Human cerebrospinal fluid spiked with graded amounts of whole blood [1-124 of 249]

Cerebrospinal fluid from four people was left unspiked or artificially mixed with blood at 0.001%, 0.01%, 0.1% and 1% of volume, to mimic the bleeding that can happen during lumbar puncture. Red blood cells are normally absent from cerebrospinal fluid. Alpha-synuclein, a candidate Parkinson's disease biomarker in this fluid, is also very abundant in red blood cells, so small amounts of blood can distort its measurement.

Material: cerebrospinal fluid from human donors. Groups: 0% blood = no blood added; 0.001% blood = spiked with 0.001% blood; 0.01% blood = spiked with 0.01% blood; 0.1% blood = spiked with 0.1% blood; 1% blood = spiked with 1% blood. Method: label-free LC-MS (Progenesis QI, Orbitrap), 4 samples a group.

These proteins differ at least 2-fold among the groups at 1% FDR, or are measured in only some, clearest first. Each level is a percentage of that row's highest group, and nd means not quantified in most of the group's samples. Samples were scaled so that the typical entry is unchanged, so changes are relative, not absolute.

| gene name | 0% blood | 0.001% blood | 0.01% blood | 0.1% blood | 1% blood |
| --- | --- | --- | --- | --- | --- |
| HBB | <1 | <1 | <1 | 10 | 100 |
| CA1 | <1 | <1 | 2 | 15 | 100 |
| PRDX2 | <1 | <1 | 3 | 30 | 100 |
| HBA1 | <1 | <1 | 2 | 19 | 100 |
| SLC4A1 | <1 | 1 | 5 | 37 | 100 |
| BLVRB | <1 | <1 | 2 | 14 | 100 |
| CAT | <1 | <1 | 2 | 14 | 100 |
| HBD | <1 | <1 | <1 | 6 | 100 |
| CA2 | 1 | 1 | 3 | 17 | 100 |
| BPGM | <1 | <1 | 1 | 14 | 100 |
| SNCA | <1 | <1 | <1 | 6 | 100 |
| PRDX6 | 2 | 2 | 2 | 19 | 100 |
| GSTO1 | <1 | <1 | 2 | 18 | 100 |
| AK1 | <1 | <1 | 2 | 14 | 100 |
| CYB5A | <1 | <1 | <1 | 5 | 100 |
| EPB42 | <1 | <1 | <1 | 3 | 100 |
| GLRX | <1 | <1 | <1 | 3 | 100 |
| APOB | 2 | 2 | 3 | 16 | 100 |
| ALAD | <1 | 1 | 2 | 12 | 100 |
| GFUS | <1 | <1 | <1 | 9 | 100 |
| GAPDH | 1 | 1 | 3 | 14 | 100 |
| AHCY | <1 | <1 | 1 | 7 | 100 |
| HMBS | 1 | 1 | 1 | 13 | 100 |
| CFL1 | 2 | 2 | 3 | 17 | 100 |
| PNP | 3 | 3 | 2 | 21 | 100 |
| MPST | 1 | 2 | 1 | 22 | 100 |
| USP5 | <1 | <1 | 1 | 14 | 100 |
| SPTA1 | 2 | 2 | 4 | 39 | 100 |
| PSME1 | <1 | <1 | <1 | 11 | 100 |
| APOA1 | 3 | 2 | 4 | 6 | 100 |
| SELENBP1 | 3 | 3 | 3 | 15 | 100 |
| SPTB | 2 | 2 | 4 | 28 | 100 |
| PGD | 2 | 2 | 3 | 19 | 100 |
| APEH | 2 | 2 | 1 | 6 | 100 |
| ANK1 | 2 | 2 | 4 | 35 | 100 |
| EPB41 | 2 | 2 | 4 | 27 | 100 |
| GNPTG | <1 | <1 | <1 | 4 | 100 |
| ADAMTS1 | 100 | 93 | 72 | 39 | 2 |
| RAD23A | <1 | <1 | <1 | 16 | 100 |
| PRDX1 | 3 | 3 | 5 | 17 | 100 |
| OLA1 | 1 | <1 | 3 | 6 | 100 |
| PPBP | 4 | 3 | 6 | 29 | 100 |
| IGFBP6 | 96 | 100 | 92 | 50 | 8 |
| NAPRT | 1 | 1 | 2 | 16 | 100 |
| LDHB | 7 | 6 | 7 | 18 | 100 |
| H4C1 | 2 | 2 | 2 | 5 | 100 |
| HBQ1 | 4 | 4 | 2 | 3 | 100 |
| MYH9 | 1 | 3 | 4 | 21 | 100 |
| HSPA8 | 2 | 2 | 4 | 19 | 100 |
| PSMA4 | 1 | 2 | 3 | 11 | 100 |
| HEBP1 | 3 | 3 | 4 | 12 | 100 |
| YWHAE | 4 | 4 | 7 | 42 | 100 |
| IGHM | 3 | 3 | 6 | 19 | 100 |
| UBE2L3 | <1 | <1 | 1 | 14 | 100 |
| CA3 | 7 | 7 | 5 | 15 | 100 |
| APOA2 | 3 | 3 | 4 | 12 | 100 |
| TGM2 | 2 | 2 | 4 | 30 | 100 |
| RNH1 | 4 | 4 | 6 | 31 | 100 |
| PRELP | 98 | 100 | 92 | 44 | 2 |
| PTGDS | 99 | 100 | 89 | 60 | 12 |
| BLVRA | 2 | 7 | <1 | 10 | 100 |
| PFN1 | 3 | 3 | 5 | 13 | 100 |
| CCT6A | 5 | 4 | 3 | 20 | 100 |
| MPP1 | 4 | 4 | 5 | 17 | 100 |
| SERPING1 | 10 | 10 | 14 | 16 | 100 |
| RNASE1 | 100 | 98 | 81 | 53 | 11 |
| VCP | 5 | 5 | 9 | 38 | 100 |
| TNXB | 95 | 100 | 87 | 57 | 4 |
| SERPINA1 | 8 | 8 | 12 | 22 | 100 |
| UBA1 | 10 | 11 | 3 | 13 | 100 |
| DPP3 | 1 | 2 | 7 | 18 | 100 |
| CD44 | 97 | 100 | 92 | 67 | 13 |
| KLK6 | 100 | 99 | 97 | 66 | 19 |
| SERPINA6 | 6 | 6 | 10 | 13 | 100 |
| PGK1 | 8 | 8 | 11 | 31 | 100 |
| PSAP | 66 | 72 | 100 | 56 | 6 |
| EFEMP1 | 94 | 100 | 89 | 64 | 19 |
| FBLN1 | 98 | 100 | 91 | 67 | 19 |
| TXN | 6 | 6 | 12 | 41 | 100 |
| DKK3 | 92 | 100 | 86 | 65 | 19 |
| IGFALS | 5 | 6 | 6 | 15 | 100 |
| LDHA | 9 | 12 | 12 | 38 | 100 |
| ESD | 8 | 8 | 12 | 49 | 100 |
| SLC2A1 | 7 | 9 | 7 | 29 | 100 |
| PSMA6 | 3 | 4 | 4 | 20 | 100 |
| PPIA | 12 | 14 | 20 | 45 | 100 |
| NPC2 | 84 | 91 | 100 | 61 | 15 |
| SH3BGRL | 8 | 7 | 12 | 44 | 100 |
| ATP6AP2 | 79 | 91 | 91 | 100 | 4 |
| TPI1 | 12 | 12 | 16 | 38 | 100 |
| HSPB1 | 10 | 10 | 6 | 21 | 100 |
| PARK7 | 9 | 8 | 12 | 37 | 100 |
| ADD1 | 2 | 5 | 5 | 88 | 100 |
| YWHAZ | 5 | 5 | 7 | 25 | 100 |
| TLN1 | 11 | 13 | 15 | 15 | 100 |
| LMAN2 | 100 | 81 | 73 | 29 | 6 |
| CGREF1 | 97 | 100 | 96 | 68 | 10 |
| NICOL1 | 98 | 90 | 100 | 88 | 12 |
| EFEMP2 | 97 | 100 | 81 | 37 | 7 |
| RAN | 2 | 2 | 3 | 11 | 100 |
| BCAN | 94 | 100 | 86 | 68 | 18 |
| CAPN1 | 6 | 3 | 4 | 14 | 100 |
| MEGF10 | 99 | 100 | 94 | 29 | 17 |
| HGFAC | 15 | 18 | 14 | 13 | 100 |
| FLNA | 12 | 15 | 17 | 32 | 100 |
| MCAM | 100 | 85 | 90 | 66 | 14 |
| ATIC | 10 | 12 | 14 | 31 | 100 |
| NSFL1C | 4 | 5 | 5 | 11 | 100 |
| PTPRD | 100 | 97 | 89 | 44 | 12 |
| CHRDL1 | 85 | 100 | 94 | 35 | 6 |
| APOA4 | 17 | 19 | 25 | 29 | 100 |
| GC | 93 | 93 | 100 | 86 | 24 |
| PCOLCE | 98 | 100 | 97 | 67 | 17 |
| CTSZ | 98 | 100 | 87 | 50 | 14 |
| NELL2 | 98 | 100 | 99 | 68 | 27 |
| SLC3A2 | 18 | 18 | 17 | 22 | 100 |
| MEGF9 | 91 | 91 | 100 | 46 | 4 |
| FERMT3 | 15 | 22 | 22 | 3 | 100 |
| TF | 94 | 92 | 100 | 86 | 33 |
| CHL1 | 94 | 100 | 96 | 69 | 28 |
| ITIH1 | 22 | 22 | 22 | 29 | 100 |
| LAMC1 | 85 | 100 | 85 | 48 | 9 |
| RGMA | 88 | 100 | 74 | 27 | 15 |
| ALDOA | 11 | 11 | 15 | 28 | 100 |

The proteins that climb most steeply with added blood are red-cell components: hemoglobin chains, carbonic anhydrases 1 and 2, band 3, erythrocytic spectrin, protein 4.2, catalase, peroxiredoxin-2 and bisphosphoglycerate mutase. Alpha-synuclein follows the same pattern, rising sharply only at 0.1% and 1% blood, and plasma apolipoproteins A-I, A-II and B-100 rise as well. Proteins such as MCAM and complement C7 fall at the highest spike, which most likely reflects blood proteins crowding out the fluid's own proteins in the measurement rather than a true loss.